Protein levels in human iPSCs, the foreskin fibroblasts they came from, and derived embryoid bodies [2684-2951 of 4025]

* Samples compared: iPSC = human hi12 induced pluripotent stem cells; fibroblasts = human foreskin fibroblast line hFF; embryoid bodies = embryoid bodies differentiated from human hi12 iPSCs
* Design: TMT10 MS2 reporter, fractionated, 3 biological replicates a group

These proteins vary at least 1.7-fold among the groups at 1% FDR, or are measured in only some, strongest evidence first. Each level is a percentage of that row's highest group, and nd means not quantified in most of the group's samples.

Gene	Accession	Name	iPSC	fibroblasts	embryoid bodies
RMI1	Q9H9A7	RecQ-mediated genome instability protein 1	100	31	100
CAD	P27708	Multifunctional protein CAD	100	53	78
CHD6	Q8TD26	Chromodomain-helicase-DNA-binding protein 6	89	44	100
A0A1P0AZG4	A0A1P0AZG4		63	31	100
STK32C	Q86UX6	Serine/threonine-protein kinase 32C	48	100	40
UFL1	O94874	E3 UFM1-protein ligase 1	50	100	58
YTHDF2	Q9Y5A9	YTH domain-containing family protein 2	100	53	82
GOSR2	O14653	Golgi SNAP receptor complex member 2	48	100	50
ZNHIT3	Q15649	Zinc finger HIT domain-containing protein 3	100	46	65
CAPN5	O15484	Calpain-5	71	100	43
SLIT2	O94813	Slit homolog 2 protein	30	100	49
SEPTIN7	Q16181	Septin-7	51	100	73
NDC1	Q9BTX1	Nucleoporin NDC1	100	34	78
RABEP1	Q15276	Rab GTPase-binding effector protein 1	54	100	76
CNOT11	Q9UKZ1	CCR4-NOT transcription complex subunit 11	100	53	99
ITGA6	P23229	Integrin alpha-6	100	96	55
YTHDC1	Q96MU7	YTH domain-containing protein 1	91	53	100
STK3	Q13188	Serine/threonine-protein kinase 3	52	100	63
MAGI1	Q96QZ7	Membrane-associated guanylate kinase, WW and PDZ domain-containing protein 1	100	51	62
SCAF4	O95104	SR-related and CTD-associated factor 4	67	51	100
ALDH3A2	P51648	Aldehyde dehydrogenase family 3 member A2	100	46	83
TBC1D5	Q92609	TBC1 domain family member 5	50	100	67
TMOD3	Q9NYL9	Tropomodulin-3	54	100	59
SOS1	Q07889	Son of sevenless homolog 1	40	100	44
MYADM	Q96S97	Myeloid-associated differentiation marker	45	100	56
CPD	O75976	Carboxypeptidase D	52	100	64
RBBP6	Q7Z6E9	E3 ubiquitin-protein ligase RBBP6	86	48	100
RHOA	P61586	Transforming protein RhoA	51	100	45
FN3KRP	Q9HA64	Ketosamine-3-kinase	50	100	72
TWF2	Q6IBS0	Twinfilin-2	56	100	41
BRD9	Q9H8M2	Bromodomain-containing protein 9	88	44	100
TTL	Q8NG68	Tubulin--tyrosine ligase	26	100	41
CBX3	Q13185	Chromobox protein homolog 3	100	49	97
MICOS10	Q5TGZ0	MICOS complex subunit MIC10	51	100	39
PPP1CB	P62140	Serine/threonine-protein phosphatase PP1-beta catalytic subunit	40	100	54
IL13RA1	P78552	Interleukin-13 receptor subunit alpha-1	42	100	43
USP22	Q9UPT9	Ubiquitin carboxyl-terminal hydrolase 22	100	46	85
TCAF1	Q9Y4C2	TRPM8 channel-associated factor 1	40	62	100
ITSN2	Q9NZM3	Intersectin-2	54	100	30
SDE2	Q6IQ49	Splicing regulator SDE2	100	53	95
ARL15	Q9NXU5	ADP-ribosylation factor-like protein 15	39	100	39
CDA	P32320	Cytidine deaminase	40	100	78
SEC13	P55735	Protein SEC13 homolog	45	100	43
NHERF2	Q15599	Na(+)/H(+) exchange regulatory cofactor NHE-RF2	37	100	32
LIPT2	A6NK58	Octanoyl-[acyl-carrier-protein]:protein N-octanoyltransferase LIPT2, mitochondrial	85	40	100
SFPQ	P23246	Splicing factor, proline- and glutamine-rich	75	49	100
GSE1	Q14687	Genetic suppressor element 1	100	40	65
ATP2A3	Q93084	Sarcoplasmic/endoplasmic reticulum calcium ATPase 3	100	53	43
DTX2	Q86UW9	Probable E3 ubiquitin-protein ligase DTX2	100	59	43
RUFY1	Q96T51	RUN and FYVE domain-containing protein 1	53	100	71
NOP9	Q86U38	Nucleolar protein 9	100	47	73
MVB12B	Q9H7P6	Multivesicular body subunit 12B	37	80	100
MTG1	Q9BT17	Mitochondrial ribosome-associated GTPase 1	100	48	74
ISG20L2	Q9H9L3	Interferon-stimulated 20 kDa exonuclease-like 2	100	48	71
AKAP8L	Q9ULX6	A-kinase anchor protein 8-like	83	48	100
ZFP64	Q9NTW7	Zinc finger protein 64	61	37	100
MTARC2	Q969Z3	Mitochondrial amidoxime reducing component 2	100	93	38
P4HTM	Q9NXG6	Transmembrane prolyl 4-hydroxylase	43	100	58
IGF2R	P11717	Cation-independent mannose-6-phosphate receptor	54	100	66
IDO1	P14902	Indoleamine 2,3-dioxygenase 1	100	nd	30
MSL1	Q68DK7	Male-specific lethal 1 homolog	52	33	100
ADCY9	O60503	Adenylate cyclase type 9	43	100	34
MTERF3	Q96E29	Transcription termination factor 3, mitochondrial	100	48	86
PPIG	Q13427	Peptidyl-prolyl cis-trans isomerase G	79	46	100
ZDHHC5	Q9C0B5	Palmitoyltransferase ZDHHC5	43	100	45
SEPTIN5	Q99719	Septin-5	41	100	38
YY1	P25490	Transcriptional repressor protein YY1	91	51	100
CEP78	Q5JTW2	Centrosomal protein of 78 kDa	74	42	100
CSTF2T	Q9H0L4	Cleavage stimulation factor subunit 2 tau variant	88	54	100
PTPN11	Q06124	Tyrosine-protein phosphatase non-receptor type 11	54	100	57
CORO1B	Q9BR76	Coronin-1B	60	100	54
FGGY	Q96C11	FGGY carbohydrate kinase domain-containing protein	47	100	45
LMAN1	P49257	Protein ERGIC-53	55	100	55
KBTBD11	O94819	Kelch repeat and BTB domain-containing protein 11	30	45	100
EXOSC1	Q9Y3B2	Exosome complex component CSL4	100	54	96
RBPMS	Q93062	RNA-binding protein with multiple splicing	100	50	50
RHOB	P62745	Rho-related GTP-binding protein RhoB	41	56	100
GIGYF1	O75420	GRB10-interacting GYF protein 1	100	50	59
EXOC8	Q8IYI6	Exocyst complex component 8	53	100	52
PHF2	O75151	Lysine-specific demethylase PHF2	47	100	100
QRSL1	Q9H0R6	Glutamyl-tRNA(Gln) amidotransferase subunit A, mitochondrial	100	48	75
SNX1	Q13596	Sorting nexin-1	49	100	57
DHCR7	Q9UBM7	7-dehydrocholesterol reductase	100	49	70
LAMC1	P11047	Laminin subunit gamma-1	100	98	50
HSPA14	Q0VDF9	Heat shock 70 kDa protein 14	100	52	82
TMEM179B	Q7Z7N9	Transmembrane protein 179B	38	100	39
MPHOSPH10	O00566	U3 small nucleolar ribonucleoprotein protein MPP10	100	54	85
PRDM2	Q13029	PR domain zinc finger protein 2	45	64	100
CYCS	P99999	Cytochrome c	100	73	48
OSCP1	Q8WVF1	Protein OSCP1	43	86	100
RASSF2	P50749	Ras association domain-containing protein 2	41	100	47
COG7	P83436	Conserved oligomeric Golgi complex subunit 7	50	100	51
CD2AP	Q9Y5K6	CD2-associated protein	100	60	54
HM13	Q8TCT9	Signal peptide peptidase	45	100	47
ZFP36L2	P47974	mRNA decay activator protein ZFP36L2	47	100	39
EOGT	Q5NDL2	EGF domain-specific O-linked N-acetylglucosamine transferase	47	100	45
SMC5	Q8IY18	Structural maintenance of chromosomes protein 5	80	51	100
ANP32B	Q92688	Acidic leucine-rich nuclear phosphoprotein 32 family member B	53	92	100
RCHY1	Q96PM5	RING finger and CHY zinc finger domain-containing protein 1	100	48	75
XPOT	O43592	Exportin-T	63	100	49
TSEN2	Q8NCE0	tRNA-splicing endonuclease subunit Sen2	100	40	84
NECTIN1	Q15223	Nectin-1	95	27	100
IK	Q13123	Protein Red	85	54	100
ETFDH	Q16134	Electron transfer flavoprotein-ubiquinone oxidoreductase, mitochondrial	53	100	52
AMOT	Q4VCS5	Angiomotin	38	72	100
SHC1	P29353	SHC-transforming protein 1	62	100	49
MT1M	Q8N339	Metallothionein-1M	100	57	40
GM2A	P17900	Ganglioside GM2 activator	39	100	47
JADE3	Q92613	Protein Jade-3	100	37	89
SMCHD1	A6NHR9	Structural maintenance of chromosomes flexible hinge domain-containing protein 1	63	52	100
DDX27	Q96GQ7	Probable ATP-dependent RNA helicase DDX27	100	50	76
PDHX	O00330	Pyruvate dehydrogenase protein X component, mitochondrial	100	51	74
DYNC1LI2	O43237	Cytoplasmic dynein 1 light intermediate chain 2	52	100	57
SLC35B2	Q8TB61	Adenosine 3'-phospho 5'-phosphosulfate transporter 1	47	100	53
DDX49	Q9Y6V7	Probable ATP-dependent RNA helicase DDX49	100	37	60
ASS1	P00966	Argininosuccinate synthase	43	100	65
DHX37	Q8IY37	Probable ATP-dependent RNA helicase DHX37	100	52	80
SH3GL1	Q99961	Endophilin-A2	72	100	56
ACTR1A	P61163	Alpha-centractin	44	100	58
ARL5B/ARL5A	Q96KC2	ADP-ribosylation factor-like protein 5B	100	45	100
CMTR2	Q8IYT2	Cap-specific mRNA (nucleoside-2'-O-)-methyltransferase 2	40	100	55
RER1	O15258	Protein RER1	50	100	48
PKM	P14618	Pyruvate kinase PKM	49	100	63
AEBP2	Q6ZN18	Zinc finger protein AEBP2	63	100	39
SEMA4C	Q9C0C4	Semaphorin-4C	100	44	84
ADGRA2	Q96PE1	Adhesion G protein-coupled receptor A2	58	100	46
FZD2	Q14332	Frizzled-2	34	100	71
GBF1	Q92538	Golgi-specific brefeldin A-resistance guanine nucleotide exchange factor 1	46	100	53
CTPS2	Q9NRF8	CTP synthase 2	100	52	93
CLGN	O14967	Calmegin	40	26	100
TMEM131L	A2VDJ0	Transmembrane protein 131-like	100	45	62
SPAG5	Q96R06	Sperm-associated antigen 5	100	53	61
ACTB	P60709	Actin, cytoplasmic 1	52	100	59
SHOC2	Q9UQ13	Leucine-rich repeat protein SHOC-2	48	100	63
PTGR2	Q8N8N7	Prostaglandin reductase 2	71	100	49
U2AF2	P26368	Splicing factor U2AF 65 kDa subunit	79	51	100
FZD6	O60353	Frizzled-6	36	100	36
MAPK1	P28482	Mitogen-activated protein kinase 1	43	100	54
ANKMY2	Q8IV38	Ankyrin repeat and MYND domain-containing protein 2	40	100	66
POFUT2	Q9Y2G5	GDP-fucose protein O-fucosyltransferase 2	47	100	61
POLR1A	O95602	DNA-directed RNA polymerase I subunit RPA1	100	50	71
TCF20	Q9UGU0	Transcription factor 20	84	50	100
FAM133B	Q5BKY9	Protein FAM133B	83	47	100
CCAR2	Q8N163	Cell cycle and apoptosis regulator protein 2	81	53	100
YAP1	P46937	Transcriptional coactivator YAP1	50	100	79
DPY30	Q9C005	Protein dpy-30 homolog	87	39	100
YARS2	Q9Y2Z4	Tyrosine--tRNA ligase, mitochondrial	100	52	74
BRMS1	Q9HCU9	Breast cancer metastasis-suppressor 1	76	42	100
PPP2R1B	P30154	Serine/threonine-protein phosphatase 2A 65 kDa regulatory subunit A beta isoform	100	44	72
MED24	O75448	Mediator of RNA polymerase II transcription subunit 24	96	44	100
MAN2B1	O00754	Lysosomal alpha-mannosidase	53	100	68
SF1	Q15637	Splicing factor 1	88	53	100
CAB39L	Q9H9S4	Calcium-binding protein 39-like	43	83	100
ITGA11	Q9UKX5	Integrin alpha-11	41	100	64
XPO5	Q9HAV4	Exportin-5	100	48	97
HDAC4	P56524	Histone deacetylase 4	68	43	100
ECH1	Q13011	Delta(3,5)-Delta(2,4)-dienoyl-CoA isomerase, mitochondrial	100	51	86
TRUB2	O95900	Pseudouridylate synthase TRUB2, mitochondrial	100	47	73
EPS8L2	Q9H6S3	Epidermal growth factor receptor kinase substrate 8-like protein 2	62	100	47
GALNT2	Q10471	Polypeptide N-acetylgalactosaminyltransferase 2	53	100	48
BRMS1L	Q5PSV4	Breast cancer metastasis-suppressor 1-like protein	75	46	100
RHBDF1	Q96CC6	Inactive rhomboid protein 1	46	100	51
CWC27	Q6UX04	Spliceosome-associated protein CWC27 homolog	84	41	100
BRD2	P25440	Bromodomain-containing protein 2	85	47	100
TAF9	Q16594	Transcription initiation factor TFIID subunit 9	100	52	99
MMAA	Q8IVH4	Methylmalonic aciduria type A protein, mitochondrial	47	100	39
SEPTIN9	Q9UHD8	Septin-9	55	100	64
FANCA	O15360	Fanconi anemia group A protein	86	45	100
AKT2	P31751	RAC-beta serine/threonine-protein kinase	53	100	58
GABPB1	Q06547	GA-binding protein subunit beta-1	68	49	100
ARCN1	P48444	Coatomer subunit delta	57	100	59
CUL7	Q14999	Cullin-7	48	100	75
OCRL	Q01968	Inositol polyphosphate 5-phosphatase OCRL	50	100	75
PPWD1	Q96BP3	Peptidylprolyl isomerase domain and WD repeat-containing protein 1	92	54	100
GON4L	Q3T8J9	GON-4-like protein	100	36	79
MMP15	P51511	Matrix metalloproteinase-15	100	50	62
MELK	Q14680	Maternal embryonic leucine zipper kinase	100	45	84
MTREX	P42285	Exosome RNA helicase MTR4	100	48	94
DROSHA	Q9NRR4	Ribonuclease 3	97	46	100
RAD21	O60216	Double-strand-break repair protein rad21 homolog	89	49	100
EDF1	O60869	Endothelial differentiation-related factor 1	94	55	100
CPSF3	Q9UKF6	Cleavage and polyadenylation specificity factor subunit 3	100	50	92
PHF20L1	A8MW92	PHD finger protein 20-like protein 1	39	57	100
RCOR2	Q8IZ40	REST corepressor 2	100	41	97
VTI1B	Q9UEU0	Vesicle transport through interaction with t-SNAREs homolog 1B	54	100	58
RIC8A	Q9NPQ8	Chaperone Ric-8A	50	100	59
SYF2	O95926	Pre-mRNA-splicing factor SYF2	84	50	100
GNAI1	P63096	Guanine nucleotide-binding protein G(i) subunit alpha-1	33	100	46
CBLL1	Q75N03	E3 ubiquitin-protein ligase Hakai	87	52	100
LRWD1	Q9UFC0	Leucine-rich repeat and WD repeat-containing protein 1	97	53	100
SHPRH	Q149N8	E3 ubiquitin-protein ligase SHPRH	100	37	86
TUSC3	Q13454	Dolichyl-diphosphooligosaccharide--protein glycosyltransferase subunit TUSC3	43	100	73
SLC19A1	P41440	Reduced folate transporter	100	40	59
GTF3C5	Q9Y5Q8	General transcription factor 3C polypeptide 5	95	53	100
DNTTIP2	Q5QJE6	Deoxynucleotidyltransferase terminal-interacting protein 2	100	49	87
STX5	Q13190	Syntaxin-5	51	100	48
SLC16A1	P53985	Monocarboxylate transporter 1	100	36	46
CREB3L1	Q96BA8	Cyclic AMP-responsive element-binding protein 3-like protein 1	37	100	32
KALRN	O60229	Kalirin	52	100	48
FANCG	O15287	Fanconi anemia group G protein	89	30	100
TRAPPC6A	O75865	Trafficking protein particle complex subunit 6A	70	46	100
FAM83G	A6ND36	Protein FAM83G	100	83	47
SMCR8	Q8TEV9	Guanine nucleotide exchange protein SMCR8	100	51	93
DAAM1	Q9Y4D1	Disheveled-associated activator of morphogenesis 1	63	44	100
SLC39A11	Q8N1S5	Zinc transporter ZIP11	33	100	64
TYW5	A2RUC4	tRNA wybutosine-synthesizing protein 5	100	76	47
ZC3H18	Q86VM9	Zinc finger CCCH domain-containing protein 18	70	48	100
CNOT2	Q9NZN8	CCR4-NOT transcription complex subunit 2	89	53	100
UNC119B	A6NIH7	Protein unc-119 homolog B	62	49	100
CRYZL1	O95825	Quinone oxidoreductase-like protein 1	47	100	84
TIMM29	Q9BSF4	Mitochondrial import inner membrane translocase subunit Tim29	57	100	41
FADS3	Q9Y5Q0	Fatty acid desaturase 3	47	100	41
SLC20A2	Q08357	Sodium-dependent phosphate transporter 2	49	100	35
UTP6	Q9NYH9	U3 small nucleolar RNA-associated protein 6 homolog	100	50	78
LARGE2	Q8N3Y3	Xylosyl- and glucuronyltransferase LARGE2	100	34	74
RANBP2	P49792	E3 SUMO-protein ligase RanBP2	100	56	86
SFT2D2	O95562	Vesicle transport protein SFT2B	39	100	40
FIRRM	Q9NSG2	FIGNL1-interacting regulator of recombination and mitosis	31	100	26
PIP4K2B	P78356	Phosphatidylinositol 5-phosphate 4-kinase type-2 beta	47	100	55
PDE4DIP	Q5VU43	Myomegalin	35	100	32
KEAP1	Q14145	Kelch-like ECH-associated protein 1	100	50	53
SNRNP70	P08621	U1 small nuclear ribonucleoprotein 70 kDa	78	53	100
GALK1	P51570	Galactokinase	55	100	52
TKT	P29401	Transketolase	100	52	67
RRM2	P31350	Ribonucleoside-diphosphate reductase subunit M2	100	50	75
ESF1	Q9H501	ESF1 homolog	100	48	89
USP36	Q9P275	Ubiquitin carboxyl-terminal hydrolase 36	100	54	82
MEMO1	Q9Y316	Protein MEMO1	53	100	58
STAM	Q92783	Signal transducing adapter molecule 1	39	100	46
ZCCHC7	Q8N3Z6	Zinc finger CCHC domain-containing protein 7	100	40	73
SENP2	Q9HC62	Sentrin-specific protease 2	100	41	82
PBXIP1	Q96AQ6	Pre-B-cell leukemia transcription factor-interacting protein 1	48	100	59
HDGFL2	Q7Z4V5	Hepatoma-derived growth factor-related protein 2	64	46	100
KRI1	Q8N9T8	Protein KRI1 homolog	100	50	89
GDPD1	Q8N9F7	Lysophospholipase D GDPD1	56	35	100
PLD1	Q13393	Phospholipase D1	49	100	39
RCL1	Q9Y2P8	RNA 3'-terminal phosphate cyclase-like protein	100	47	80
ZC3HAV1	C9J6P4	Zinc finger CCCH-type containing, antiviral 1	100	89	54
BBS2	Q9BXC9	BBSome complex member BBS2	44	98	100
KNL1	Q8NG31	Outer kinetochore KNL1 complex subunit KNL1	87	53	100
CLCC1	Q96S66	Chloride channel CLIC-like protein 1	45	100	35
MICU2	Q8IYU8	Calcium uptake protein 2, mitochondrial	54	100	40
KLF16	Q9BXK1	Krueppel-like factor 16	100	47	82
PRPF8	Q6P2Q9	Pre-mRNA-processing-splicing factor 8	84	55	100
ZBTB9	Q96C00	Zinc finger and BTB domain-containing protein 9	100	47	73
NHS	Q6T4R5	Actin remodeling regulator NHS	53	26	100
TP53BP2	Q13625	Apoptosis-stimulating of p53 protein 2	58	56	100
SPCS1	Q9Y6A9	Signal peptidase complex subunit 1	26	100	29
NSMAF	Q92636	Protein FAN	48	100	42
SLC12A2	P55011	Solute carrier family 12 member 2	48	100	66
CYC1	P08574	Cytochrome c1, heme protein, mitochondrial	100	96	42
RNPEP	Q9H4A4	Aminopeptidase B	53	100	59
NANS	Q9NR45	N-acetylneuraminate-9-phosphate synthase	55	100	56
DPH2	Q9BQC3	2-(3-amino-3-carboxypropyl)histidine synthase subunit 2	100	38	51
IKBKB	O14920	Inhibitor of nuclear factor kappa-B kinase subunit beta	48	100	51
CREBBP	Q92793	CREB-binding protein	84	48	100
ARF1/ARF3	P84077	ADP-ribosylation factor 1	50	100	42
ATL2	Q8NHH9	Atlastin-2	100	47	90
DDX39A	O00148	ATP-dependent RNA helicase DDX39A	79	46	100
PPP2R3A	Q06190	Serine/threonine-protein phosphatase 2A regulatory subunit B'' subunit alpha	51	100	66
LYPLA2	O95372	Acyl-protein thioesterase 2	100	56	95
THYN1	Q9P016	Thymocyte nuclear protein 1	100	55	97
SRRM1	Q8IYB3	Serine/arginine repetitive matrix protein 1	88	48	100
PGD	P52209	6-phosphogluconate dehydrogenase, decarboxylating	100	52	98
TMT1B	Q6UX53	Thiol S-methyltransferase TMT1B	100	37	88
RNMT	O43148	mRNA cap guanine-N(7) methyltransferase	100	56	100
ZCCHC4	Q9H5U6	rRNA N(6)-adenosine-methyltransferase ZCCHC4	93	46	100
ZCCHC9	Q8N567	Zinc finger CCHC domain-containing protein 9	95	43	100